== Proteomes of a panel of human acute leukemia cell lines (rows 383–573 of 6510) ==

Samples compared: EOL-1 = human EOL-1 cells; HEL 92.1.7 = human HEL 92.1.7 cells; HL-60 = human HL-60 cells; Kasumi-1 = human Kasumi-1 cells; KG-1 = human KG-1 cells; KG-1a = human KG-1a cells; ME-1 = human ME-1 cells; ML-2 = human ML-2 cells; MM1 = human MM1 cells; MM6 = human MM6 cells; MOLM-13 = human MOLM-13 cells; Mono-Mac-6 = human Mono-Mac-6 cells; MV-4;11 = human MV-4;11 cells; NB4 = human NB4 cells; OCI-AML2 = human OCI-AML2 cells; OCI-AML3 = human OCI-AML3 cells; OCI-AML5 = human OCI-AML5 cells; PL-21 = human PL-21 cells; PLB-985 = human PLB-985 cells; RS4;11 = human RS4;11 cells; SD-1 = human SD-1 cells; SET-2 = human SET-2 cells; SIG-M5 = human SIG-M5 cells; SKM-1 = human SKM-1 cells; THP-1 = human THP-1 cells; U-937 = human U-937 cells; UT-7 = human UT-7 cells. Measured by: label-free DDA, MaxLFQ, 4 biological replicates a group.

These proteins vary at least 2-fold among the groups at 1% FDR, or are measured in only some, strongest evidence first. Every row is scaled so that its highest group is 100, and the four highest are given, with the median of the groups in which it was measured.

SLC16A3 (Monocarboxylate transporter 4); HL-60 (100), SKM-1 (92), Mono-Mac-6 (84), MM6 (83), median of 26 (43)
DDB2 (DNA damage-binding protein 2); SIG-M5 (100), OCI-AML5 (91), OCI-AML3 (78), ML-2 (70), median of 27 (15)
LACTB (Serine beta-lactamase-like protein LACTB, mitochondrial); ML-2 (100), U-937 (86), MM1 (81), MOLM-13 (50), median of 27 (28)
RMDN1 (Regulator of microtubule dynamics protein 1); MM1 (100), MOLM-13 (62), MV-4;11 (40), HEL 92.1.7 (39), median of 26 (28)
TPSAB1/TPSB2 (Tryptase alpha/beta-1); MM1 (100), MM6 (46), ME-1 (42), Mono-Mac-6 (37), median of 11 (9)
GPX1 (Glutathione peroxidase 1); MM1 (100), MM6 (60), ME-1 (59), Mono-Mac-6 (59), median of 27 (20)
NPC2 (NPC intracellular cholesterol transporter 2); Mono-Mac-6 (100), MM1 (98), ML-2 (68), U-937 (66), median of 27 (23)
MPP1 (55 kDa erythrocyte membrane protein); SET-2 (100), KG-1a (98), HEL 92.1.7 (87), UT-7 (82), median of 27 (21)
ALDH1B1 (Aldehyde dehydrogenase X, mitochondrial); HL-60 (100), PLB-985 (47), SD-1 (37), KG-1a (36), median of 27 (22)
MGST1 (Microsomal glutathione S-transferase 1); HL-60 (100), ME-1 (52), MM1 (39), Kasumi-1 (33), median of 23 (18)
MACF1 (Microtubule actin crosslinking factor 1); SET-2 (100), RS4;11 (76), SD-1 (74), UT-7 (66), median of 27 (41)
NT5DC2 (5'-nucleotidase domain-containing protein 2); NB4 (100), EOL-1 (64), SIG-M5 (61), MV-4;11 (55), median of 26 (23)
MOV10 (Helicase MOV-10); SET-2 (100), RS4;11 (90), THP-1 (89), U-937 (88), median of 27 (38)
PCK2 (Phosphoenolpyruvate carboxykinase [GTP], mitochondrial); Kasumi-1 (100), ME-1 (72), RS4;11 (65), KG-1 (64), median of 27 (28)
PM20D2 (Xaa-Arg dipeptidase); EOL-1 (100), OCI-AML2 (72), PL-21 (61), ME-1 (55), median of 26 (30)
WDFY4 (WD repeat- and FYVE domain-containing protein 4); KG-1 (100), OCI-AML2 (93), SD-1 (90), Mono-Mac-6 (84), median of 27 (64)
SPAG5 (Sperm-associated antigen 5); THP-1 (100), SD-1 (50), NB4 (48), RS4;11 (47), median of 26 (32)
MGST3 (Glutathione S-transferase 3, mitochondrial); ML-2 (100), MM1 (92), U-937 (81), HL-60 (76), median of 27 (40)
NQO1 (NAD(P)H dehydrogenase [quinone] 1); U-937 (100), MM1 (96), ML-2 (72), THP-1 (64), median of 19 (15)
TFRC (Transferrin receptor protein 1); UT-7 (100), SET-2 (32), ME-1 (20), PLB-985 (14), median of 27 (9)
CLEC2B (C-type lectin domain family 2 member B); U-937 (100), KG-1a (10), ML-2 (9), KG-1 (5), median of 9 (3)
TNFAIP8 (Tumor necrosis factor alpha-induced protein 8); SD-1 (100), ML-2 (70), MM6 (69), Mono-Mac-6 (67), median of 27 (33)
POLRMT (DNA-directed RNA polymerase, mitochondrial); HL-60 (100), Kasumi-1 (68), PLB-985 (64), RS4;11 (62), median of 27 (39)
AK3 (GTP:AMP phosphotransferase AK3, mitochondrial); HEL 92.1.7 (100), UT-7 (59), ME-1 (42), SET-2 (31), median of 27 (13)
ALDH3B1 (Aldehyde dehydrogenase family 3 member B1); MM1 (100), ML-2 (36), OCI-AML2 (24), Mono-Mac-6 (22), median of 20 (11)
DNAJC1 (DnaJ homolog subfamily C member 1); KG-1a (100), MOLM-13 (77), THP-1 (70), ME-1 (59), median of 25 (22)
UBE2L6 (Ubiquitin/ISG15-conjugating enzyme E2 L6); SET-2 (100), KG-1a (97), KG-1 (46), RS4;11 (38), median of 26 (13)
UAP1L1 (UDP-N-acetylhexosamine pyrophosphorylase-like protein 1); ML-2 (100), Mono-Mac-6 (95), U-937 (95), MM6 (86), median of 27 (27)
HK1 (Hexokinase-1); HEL 92.1.7 (100), MM1 (96), Kasumi-1 (82), SET-2 (80), median of 27 (51)
APBB1IP (Amyloid beta A4 precursor protein-binding family B member 1-interacting protein); Kasumi-1 (100), SET-2 (77), THP-1 (61), RS4;11 (59), median of 27 (24)
PXN (Paxillin); ME-1 (100), Kasumi-1 (70), KG-1 (8), KG-1a (8), median of 22 (3)
H1-10 (Histone H1.10); ML-2 (100), OCI-AML2 (76), OCI-AML5 (74), Kasumi-1 (66), median of 27 (41)
TESC (Calcineurin B homologous protein 3); NB4 (100), U-937 (97), OCI-AML3 (78), OCI-AML5 (72), median of 26 (31)
ZNF516 (Zinc finger protein 516); SIG-M5 (100), OCI-AML2 (61), MV-4;11 (58), ML-2 (50), median of 25 (33)
AACS (Acetoacetyl-CoA synthetase); ML-2 (100), MV-4;11 (75), OCI-AML3 (75), MOLM-13 (56), median of 26 (24)
BST1 (ADP-ribosyl cyclase/cyclic ADP-ribose hydrolase 2); MM1 (100), THP-1 (88), OCI-AML2 (73), ML-2 (71), median of 20 (22)
SLC44A1 (Choline transporter-like protein 1); MV-4;11 (100), EOL-1 (57), MM1 (54), MOLM-13 (47), median of 27 (15)
TRIM72 (Tripartite motif-containing protein 72); MOLM-13 (100), RS4;11 (32), EOL-1 (20), THP-1 (2), median of 11 (1)
SEPTIN9 (Septin-9); RS4;11 (100), SD-1 (87), KG-1 (76), MV-4;11 (69), median of 27 (52)
MAN2B1 (Lysosomal alpha-mannosidase); EOL-1 (100), HL-60 (88), OCI-AML5 (78), Kasumi-1 (78), median of 27 (40)
ENO2 (Gamma-enolase); HEL 92.1.7 (100), SD-1 (43), PL-21 (22), SET-2 (21), median of 27 (10)
RPS6KA4 (Ribosomal protein S6 kinase alpha-4); ME-1 (100), MV-4;11 (85), Kasumi-1 (73), KG-1a (68), median of 27 (26)
AGK (Acylglycerol kinase, mitochondrial); ME-1 (100), HEL 92.1.7 (74), SD-1 (74), Kasumi-1 (71), median of 27 (43)
MAP4K1 (Mitogen-activated protein kinase kinase kinase kinase 1); SD-1 (100), MM1 (20), RS4;11 (20), OCI-AML2 (17), median of 18 (7)
PALS2 (Protein PALS2); SKM-1 (100), KG-1a (96), SD-1 (85), OCI-AML3 (73), median of 27 (30)
UROD (Uroporphyrinogen decarboxylase); SET-2 (100), HEL 92.1.7 (65), UT-7 (34), KG-1a (14), median of 27 (6)
SYNE3 (Nesprin-3); MOLM-13 (100), MV-4;11 (85), OCI-AML3 (84), NB4 (81), median of 26 (51)
MGMT (Methylated-DNA--protein-cysteine methyltransferase); Kasumi-1 (100), RS4;11 (95), SKM-1 (83), NB4 (40), median of 22 (24)
TASOR (Protein TASOR); MOLM-13 (100), OCI-AML2 (91), MM1 (90), OCI-AML3 (89), median of 27 (65)
ZC3HAV1L (Zinc finger CCCH-type antiviral protein 1-like); NB4 (100), Kasumi-1 (79), RS4;11 (79), THP-1 (76), median of 24 (30)
WDR91 (WD repeat-containing protein 91); OCI-AML3 (100), MOLM-13 (56), MM1 (44), MV-4;11 (43), median of 26 (22)
AAK1 (AP2-associated protein kinase 1); Mono-Mac-6 (100), MM6 (76), ML-2 (73), MM1 (67), median of 27 (33)
MFSD10 (Major facilitator superfamily domain-containing protein 10); HL-60 (100), SKM-1 (89), EOL-1 (72), Mono-Mac-6 (67), median of 27 (44)
STK39 (STE20/SPS1-related proline-alanine-rich protein kinase); RS4;11 (100), U-937 (63), PL-21 (36), ML-2 (34), median of 26 (15)
GPT2 (Alanine aminotransferase 2); KG-1a (100), HL-60 (46), NB4 (46), MV-4;11 (33), median of 24 (9)
CYB5A (Cytochrome b5); MM1 (100), SD-1 (88), UT-7 (65), Mono-Mac-6 (58), median of 25 (27)
TES (Testin); RS4;11 (100), ME-1 (98), KG-1 (91), SD-1 (89), median of 22 (42)
DHFR (Dihydrofolate reductase); KG-1 (100), SKM-1 (47), KG-1a (46), PLB-985 (42), median of 27 (24)
NEDD4 (E3 ubiquitin-protein ligase NEDD4); UT-7 (100), Kasumi-1 (94), ME-1 (76), SET-2 (72), median of 22 (16)
BST2 (Bone marrow stromal antigen 2); UT-7 (100), SD-1 (96), KG-1a (64), HL-60 (61), median of 25 (21)
ACADS (Short-chain specific acyl-CoA dehydrogenase, mitochondrial); ML-2 (100), MM1 (42), ME-1 (41), Kasumi-1 (38), median of 25 (14)
RIOX2 (Ribosomal oxygenase 2); KG-1 (100), KG-1a (84), U-937 (83), Kasumi-1 (65), median of 27 (35)
KDM4B (Lysine-specific demethylase 4B); MOLM-13 (100), KG-1a (70), MV-4;11 (66), KG-1 (63), median of 26 (17)
PDIA5 (Protein disulfide-isomerase A5); ME-1 (100), SET-2 (48), Kasumi-1 (46), MM1 (42), median of 27 (27)
GLUL (Glutamine synthetase); U-937 (100), KG-1a (75), UT-7 (69), PL-21 (63), median of 27 (18)
SLC2A3/SLC2A14 (Solute carrier family 2, facilitated glucose transporter member 3); HEL 92.1.7 (100), MOLM-13 (84), SET-2 (51), Kasumi-1 (48), median of 22 (13)
DPAGT1 (UDP-N-acetylglucosamine--dolichyl-phosphate N-acetylglucosaminephosphotransferase); ME-1 (100), HL-60 (40), MM1 (36), MM6 (30), median of 26 (14)
JMJD1C (Probable JmjC domain-containing histone demethylation protein 2C); MM1 (100), MM6 (53), MOLM-13 (27), Mono-Mac-6 (27), median of 26 (4)
PLA2G4A (Cytosolic phospholipase A2); KG-1 (100), U-937 (59), MM1 (54), OCI-AML2 (52), median of 26 (35)
CCM2 (Cerebral cavernous malformations 2 protein); ME-1 (100), NB4 (77), Kasumi-1 (77), EOL-1 (69), median of 27 (23)
GTF3A (Transcription factor IIIA); MM6 (100), Mono-Mac-6 (64), PLB-985 (29), HL-60 (22), median of 21 (10)
ERGIC1 (Endoplasmic reticulum-Golgi intermediate compartment protein 1); RS4;11 (100), KG-1 (94), KG-1a (69), SD-1 (36), median of 27 (11)
ACSF2 (Medium-chain acyl-CoA ligase ACSF2, mitochondrial); ME-1 (100), Kasumi-1 (80), THP-1 (72), ML-2 (58), median of 24 (23)
NADSYN1 (Glutamine-dependent NAD(+) synthetase); ME-1 (100), Kasumi-1 (32), SKM-1 (26), PLB-985 (25), median of 27 (15)
TUBA4A (Tubulin alpha-4A chain); HEL 92.1.7 (100), SKM-1 (82), SD-1 (74), NB4 (67), median of 27 (39)
MZB1 (Marginal zone B- and B1-cell-specific protein); SD-1 (100), PLB-985 (33), RS4;11 (26), HL-60 (14), median of 6 (14)
ERCC6L (DNA excision repair protein ERCC-6-like); U-937 (100), ML-2 (42), UT-7 (31), PLB-985 (31), median of 27 (15)
SEPTIN8 (Septin-8); UT-7 (100), OCI-AML3 (55), ML-2 (48), PL-21 (35), median of 26 (18)
MAGED2 (Melanoma-associated antigen D2); Kasumi-1 (100), SET-2 (83), HEL 92.1.7 (66), U-937 (66), median of 27 (40)
WDR81 (WD repeat-containing protein 81); OCI-AML3 (100), MV-4;11 (42), MOLM-13 (39), OCI-AML5 (30), median of 23 (17)
APOL2 (Apolipoprotein L2); KG-1a (100), SD-1 (93), SET-2 (78), KG-1 (61), median of 24 (16)
PSMB8 (Proteasome subunit beta type-8); MM1 (100), KG-1 (83), OCI-AML5 (82), PL-21 (78), median of 27 (61)
CDKN2C (Cyclin-dependent kinase 4 inhibitor C); MOLM-13 (100), RS4;11 (88), MM1 (70), THP-1 (41), median of 25 (26)
H2AC11/H2AC14/H2AC12/… (Histone H2A type 1); KG-1 (100), NB4 (95), MV-4;11 (89), KG-1a (88), median of 27 (38)
BASP1 (Brain acid soluble protein 1); OCI-AML3 (100), Mono-Mac-6 (73), MM1 (65), PLB-985 (65), median of 21 (23)
SLC25A24 (Mitochondrial adenyl nucleotide antiporter SLC25A24); SKM-1 (100), THP-1 (97), ME-1 (96), ML-2 (94), median of 27 (50)
CD33 (Myeloid cell surface antigen CD33); MOLM-13 (100), SET-2 (81), MM1 (80), PLB-985 (70), median of 27 (42)
FES (Tyrosine-protein kinase Fes/Fps); ML-2 (100), OCI-AML3 (73), MM1 (68), MOLM-13 (64), median of 26 (30)
WRNIP1 (ATPase WRNIP1); KG-1 (100), ME-1 (62), KG-1a (59), UT-7 (51), median of 27 (22)
ERO1A (ERO1-like protein alpha); HL-60 (100), ME-1 (65), MOLM-13 (53), PLB-985 (50), median of 27 (34)
RASAL3 (RAS protein activator like-3); SD-1 (100), U-937 (75), KG-1a (68), SKM-1 (51), median of 26 (21)
TGOLN2 (Trans-Golgi network integral membrane protein 2); Mono-Mac-6 (100), OCI-AML3 (88), HL-60 (67), OCI-AML2 (67), median of 27 (32)
CARD9 (Caspase recruitment domain-containing protein 9); MM1 (100), OCI-AML3 (85), MV-4;11 (77), SKM-1 (76), median of 23 (38)
PREX1 (Phosphatidylinositol 3,4,5-trisphosphate-dependent Rac exchanger 1 protein); SKM-1 (100), OCI-AML3 (76), MM1 (70), PL-21 (65), median of 27 (33)
STAT1 (Signal transducer and activator of transcription 1-alpha/beta); KG-1a (100), SET-2 (73), KG-1 (48), EOL-1 (35), median of 27 (11)
PARP10 (Protein mono-ADP-ribosyltransferase PARP10); KG-1 (100), KG-1a (28), SKM-1 (27), MOLM-13 (27), median of 24 (7)
CPNE3 (Copine-3); SD-1 (100), OCI-AML5 (97), RS4;11 (88), MOLM-13 (60), median of 25 (33)
CBL (E3 ubiquitin-protein ligase CBL); OCI-AML2 (100), THP-1 (82), SKM-1 (81), ME-1 (69), median of 25 (28)
PCCB (Propionyl-CoA carboxylase beta chain, mitochondrial); MM1 (100), ME-1 (99), Mono-Mac-6 (69), SET-2 (68), median of 25 (36)
ATG7 (Ubiquitin-like modifier-activating enzyme ATG7); THP-1 (100), OCI-AML2 (99), MM1 (98), Mono-Mac-6 (94), median of 27 (43)
BAG3 (BAG family molecular chaperone regulator 3); SKM-1 (100), OCI-AML5 (91), UT-7 (82), SIG-M5 (62), median of 24 (34)
FDXR (NADPH:adrenodoxin oxidoreductase, mitochondrial); SD-1 (100), SIG-M5 (45), MV-4;11 (44), OCI-AML3 (38), median of 27 (11)
SLC29A1 (Equilibrative nucleoside transporter 1); SKM-1 (100), HL-60 (81), KG-1 (80), U-937 (59), median of 27 (36)
DECR1 (2,4-dienoyl-CoA reductase [(3E)-enoyl-CoA-producing], mitochondrial); KG-1 (100), MOLM-13 (84), MM1 (75), HEL 92.1.7 (57), median of 27 (37)
ADA2 (Adenosine deaminase 2); ML-2 (100), OCI-AML5 (79), OCI-AML3 (75), Kasumi-1 (67), median of 20 (23)
SPTB (Spectrin beta chain, erythrocytic); UT-7 (100), HEL 92.1.7 (66), SET-2 (58), Mono-Mac-6 (3), median of 22 (1)
MSI2 (RNA-binding protein Musashi homolog 2); RS4;11 (100), KG-1a (74), KG-1 (39), ME-1 (35), median of 26 (19)
HNRNPLL (Heterogeneous nuclear ribonucleoprotein L-like); MOLM-13 (100), NB4 (95), EOL-1 (86), MV-4;11 (81), median of 22 (60)
RAB32 (Ras-related protein Rab-32); Mono-Mac-6 (100), MM6 (89), EOL-1 (54), SKM-1 (50), median of 24 (25)
ERG (Transcriptional regulator ERG); RS4;11 (100), SET-2 (83), UT-7 (68), KG-1 (57), median of 10 (50)
FTL (Ferritin light chain); MM1 (100), HL-60 (87), EOL-1 (64), OCI-AML5 (46), median of 27 (23)
SATB2 (DNA-binding protein SATB2); OCI-AML3 (100), HEL 92.1.7 (64), THP-1 (63), MV-4;11 (46), median of 18 (16)
GM2A (Ganglioside GM2 activator); MM1 (100), SD-1 (52), Mono-Mac-6 (49), MM6 (47), median of 27 (23)
PTGS1 (Prostaglandin G/H synthase 1); HEL 92.1.7 (100), SET-2 (96), Kasumi-1 (85), UT-7 (83), median of 19 (22)
STAG2 (Cohesin subunit SA-2); RS4;11 (100), U-937 (90), ME-1 (88), SET-2 (84), median of 27 (66)
SLFN11 (Schlafen family member 11); NB4 (100), HL-60 (90), THP-1 (89), ML-2 (79), median of 26 (52)
EBP (3-beta-hydroxysteroid-Delta(8),Delta(7)-isomerase); HL-60 (100), PLB-985 (48), KG-1 (46), Kasumi-1 (46), median of 27 (24)
RASA3 (Ras GTPase-activating protein 3); PL-21 (100), MM1 (78), MM6 (72), Mono-Mac-6 (68), median of 27 (25)
IFI35 (Interferon-induced 35 kDa protein); MM1 (100), SD-1 (99), THP-1 (72), OCI-AML3 (68), median of 27 (37)
MEF2D (Myocyte-specific enhancer factor 2D); OCI-AML3 (100), THP-1 (88), SIG-M5 (82), OCI-AML2 (75), median of 27 (35)
CREG1 (Protein CREG1); PL-21 (100), U-937 (52), HL-60 (47), MM1 (45), median of 27 (23)
DIP2B (Disco-interacting protein 2 homolog B); MOLM-13 (100), UT-7 (93), EOL-1 (78), OCI-AML5 (75), median of 27 (43)
DDHD2 (Triacylglycerol hydrolase DDHD2); KG-1 (100), KG-1a (40), RS4;11 (28), EOL-1 (28), median of 27 (16)
SERPINB1 (Leukocyte elastase inhibitor); ME-1 (100), Kasumi-1 (88), OCI-AML5 (57), UT-7 (52), median of 26 (25)
CFD (Complement factor D); OCI-AML3 (100), MM1 (96), EOL-1 (93), MOLM-13 (80), median of 19 (16)
SLC43A3 (Equilibrative nucleobase transporter 1); HL-60 (100), SKM-1 (66), KG-1a (63), PLB-985 (62), median of 27 (28)
GPSM3 (G-protein-signaling modulator 3); SET-2 (100), HEL 92.1.7 (85), UT-7 (78), THP-1 (78), median of 27 (31)
SIPA1 (Signal-induced proliferation-associated protein 1); RS4;11 (100), KG-1 (75), ME-1 (70), OCI-AML5 (63), median of 27 (46)
APOBEC3G (DNA dC->dU-editing enzyme APOBEC-3G); KG-1a (100), SD-1 (79), KG-1 (39), HEL 92.1.7 (15), median of 18 (3)
CYP1B1 (Cytochrome P450 1B1); KG-1a (100), KG-1 (85), MOLM-13 (3), NB4 (2), median of 15 (<1)
NFATC2 (Nuclear factor of activated T-cells, cytoplasmic 2); KG-1a (100), KG-1 (71), SKM-1 (62), SD-1 (55), median of 21 (19)
THEM6 (Protein THEM6); KG-1 (100), HL-60 (96), ME-1 (84), MV-4;11 (60), median of 25 (22)
TKFC (Triokinase/FMN cyclase); MM1 (100), ML-2 (93), MV-4;11 (78), SD-1 (76), median of 27 (44)
ALCAM (CD166 antigen); Mono-Mac-6 (100), NB4 (97), OCI-AML5 (90), MM6 (90), median of 23 (51)
ALDH6A1 (Methylmalonate-semialdehyde/malonate-semialdehyde dehydrogenase [acylating], mitochondrial); ME-1 (100), Kasumi-1 (68), OCI-AML3 (52), RS4;11 (50), median of 27 (22)
ATRN (Attractin); MV-4;11 (100), THP-1 (53), SIG-M5 (50), U-937 (46), median of 23 (28)
ZHX2 (Zinc fingers and homeoboxes protein 2); RS4;11 (100), HEL 92.1.7 (22), MM1 (10), EOL-1 (9), median of 23 (5)
TRIP6 (Thyroid receptor-interacting protein 6); OCI-AML3 (100), PLB-985 (73), HL-60 (61), MM6 (54), median of 20 (38)
CTBP2 (C-terminal-binding protein 2); Kasumi-1 (100), RS4;11 (77), HEL 92.1.7 (70), ME-1 (69), median of 26 (41)
FHL3 (Four and a half LIM domains protein 3); HEL 92.1.7 (100), UT-7 (96), U-937 (89), KG-1 (73), median of 26 (31)
RNASE3 (Eosinophil cationic protein); U-937 (100), MM1 (83), Mono-Mac-6 (49), ML-2 (40), median of 16 (20)
PDLIM2 (PDZ and LIM domain protein 2); SKM-1 (100), OCI-AML3 (53), MV-4;11 (49), U-937 (40), median of 22 (19)
TRIP10 (Cdc42-interacting protein 4); SD-1 (100), UT-7 (73), OCI-AML3 (62), HEL 92.1.7 (50), median of 25 (8)
IGFBP7 (Insulin-like growth factor-binding protein 7); OCI-AML5 (100), Mono-Mac-6 (92), MM6 (68), NB4 (46), median of 23 (19)
CHI3L1 (Chitinase-3-like protein 1); THP-1 (100), PL-21 (46), SKM-1 (36), SIG-M5 (26), median of 16 (8)
MOB3A (MOB kinase activator 3A); SD-1 (100), MV-4;11 (67), MOLM-13 (59), EOL-1 (48), median of 21 (19)
ACOT2 (Acyl-coenzyme A thioesterase 2, mitochondrial); Kasumi-1 (100), SET-2 (99), MM1 (59), OCI-AML5 (56), median of 23 (33)
SDF4 (45 kDa calcium-binding protein); U-937 (100), HL-60 (85), NB4 (59), UT-7 (49), median of 27 (34)
KDSR (3-ketodihydrosphingosine reductase); ME-1 (100), HL-60 (100), ML-2 (29), Kasumi-1 (28), median of 27 (18)
FOCAD (Focadhesin); NB4 (100), MM1 (90), ML-2 (80), ME-1 (79), median of 26 (56)
CORO1A (Coronin-1A); OCI-AML2 (100), SD-1 (99), SKM-1 (98), SIG-M5 (96), median of 27 (63)
DNAJC3 (DnaJ homolog subfamily C member 3); Mono-Mac-6 (100), PL-21 (95), HL-60 (91), MM6 (77), median of 27 (33)
SLC25A4 (ADP/ATP translocase 1); SD-1 (100), Kasumi-1 (45), HEL 92.1.7 (30), SKM-1 (28), median of 19 (18)
DHRS7 (Dehydrogenase/reductase SDR family member 7); PLB-985 (100), HL-60 (87), ME-1 (64), KG-1a (61), median of 27 (20)
HMMR (Hyaluronan mediated motility receptor); UT-7 (100), RS4;11 (90), HEL 92.1.7 (76), SIG-M5 (76), median of 27 (39)
GSDMD (Gasdermin-D); KG-1 (100), OCI-AML2 (93), KG-1a (76), RS4;11 (68), median of 27 (28)
IMPA2 (Inositol monophosphatase 2); ML-2 (100), MM1 (68), U-937 (67), HL-60 (28), median of 21 (18)
AGL (Glycogen debranching enzyme); HEL 92.1.7 (100), SET-2 (81), SKM-1 (73), SD-1 (71), median of 27 (39)
RAC1 (Ras-related C3 botulinum toxin substrate 1); Mono-Mac-6 (100), NB4 (94), Kasumi-1 (89), THP-1 (88), median of 27 (54)
LAIR1 (Leukocyte-associated immunoglobulin-like receptor 1); MM1 (100), Mono-Mac-6 (75), THP-1 (63), MM6 (55), median of 25 (26)
ASRGL1 (Isoaspartyl peptidase/L-asparaginase); PL-21 (100), MM1 (94), SKM-1 (49), PLB-985 (47), median of 18 (18)
PC (Pyruvate carboxylase, mitochondrial); KG-1a (100), Kasumi-1 (56), SET-2 (54), OCI-AML3 (52), median of 27 (27)
SMAP2 (Stromal membrane-associated protein 2); THP-1 (100), SET-2 (53), UT-7 (52), MV-4;11 (45), median of 27 (24)
KCNAB2 (Voltage-gated potassium channel subunit beta-2); Mono-Mac-6 (100), MM6 (89), OCI-AML3 (88), HL-60 (82), median of 27 (57)
USP9X (Ubiquitin carboxyl-terminal hydrolase 9X); SET-2 (100), SD-1 (69), KG-1a (55), Mono-Mac-6 (52), median of 27 (46)
CTSD (Cathepsin D); U-937 (100), PL-21 (39), KG-1a (32), Mono-Mac-6 (25), median of 27 (15)
PIK3AP1 (Phosphoinositide 3-kinase adapter protein 1); OCI-AML3 (100), RS4;11 (99), MV-4;11 (81), EOL-1 (66), median of 27 (26)
PSIP1 (PC4 and SFRS1-interacting protein); HEL 92.1.7 (100), UT-7 (45), NB4 (34), SD-1 (25), median of 27 (15)
RANBP6 (Ran-binding protein 6); UT-7 (100), HEL 92.1.7 (64), NB4 (46), OCI-AML2 (35), median of 26 (13)
TIGAR (Fructose-2,6-bisphosphatase TIGAR); SIG-M5 (100), SD-1 (94), ML-2 (58), MV-4;11 (55), median of 24 (22)
ISG15 (Ubiquitin-like protein ISG15); SD-1 (100), SET-2 (67), KG-1 (53), MOLM-13 (52), median of 27 (28)
GPD1L (Glycerol-3-phosphate dehydrogenase 1-like protein); ME-1 (100), HL-60 (55), MM1 (50), KG-1 (45), median of 27 (31)
CD63 (CD63 antigen); THP-1 (100), ML-2 (68), Mono-Mac-6 (60), MM1 (60), median of 27 (24)
TNS3 (Tensin-3); OCI-AML5 (100), EOL-1 (96), THP-1 (96), U-937 (95), median of 21 (60)
NAGK (N-acetyl-D-glucosamine kinase); SD-1 (100), OCI-AML5 (53), KG-1 (36), Kasumi-1 (33), median of 27 (21)
SNTB1 (Beta-1-syntrophin); OCI-AML5 (100), MM6 (90), MOLM-13 (90), Mono-Mac-6 (83), median of 26 (36)
SFXN3 (Sideroflexin-3); OCI-AML3 (100), MV-4;11 (92), MOLM-13 (85), THP-1 (70), median of 26 (28)
CD34 (Hematopoietic progenitor cell antigen CD34); Kasumi-1 (100), KG-1 (83), ME-1 (74), KG-1a (45), median of 13 (<1)
FUCA2 (Plasma alpha-L-fucosidase); MM6 (100), ML-2 (81), MM1 (79), Mono-Mac-6 (69), median of 25 (22)
FABP5 (Fatty acid-binding protein 5); KG-1a (100), MM1 (83), KG-1 (78), OCI-AML2 (66), median of 27 (33)
DENND1C (DENN domain-containing protein 1C); EOL-1 (100), SD-1 (96), OCI-AML2 (84), OCI-AML5 (84), median of 25 (38)
NUCB1 (Nucleobindin-1); SD-1 (100), ME-1 (95), SIG-M5 (47), PL-21 (42), median of 27 (20)
RNASE2 (Non-secretory ribonuclease); SIG-M5 (100), ML-2 (56), MM1 (56), MOLM-13 (53), median of 18 (22)
HACL1 (2-hydroxyacyl-CoA lyase 1); HL-60 (100), Kasumi-1 (58), MOLM-13 (53), ML-2 (53), median of 27 (30)
BCR (Breakpoint cluster region protein); KG-1a (100), RS4;11 (63), ME-1 (56), SET-2 (45), median of 27 (19)
SLC1A4 (Neutral amino acid transporter A); U-937 (100), PL-21 (85), MV-4;11 (84), RS4;11 (78), median of 27 (55)
PTPN12 (Tyrosine-protein phosphatase non-receptor type 12); OCI-AML3 (100), SKM-1 (81), OCI-AML2 (65), THP-1 (58), median of 27 (35)
SPR (Sepiapterin reductase); OCI-AML5 (100), ML-2 (87), HEL 92.1.7 (85), OCI-AML3 (82), median of 23 (54)
GOLM1 (Golgi membrane protein 1); U-937 (100), THP-1 (84), OCI-AML5 (44), NB4 (38), median of 18 (30)
TGS1 (Trimethylguanosine synthase); KG-1 (100), KG-1a (75), MM1 (29), U-937 (27), median of 27 (21)
DOCK11 (Dedicator of cytokinesis protein 11); SET-2 (100), RS4;11 (71), ME-1 (59), U-937 (53), median of 27 (39)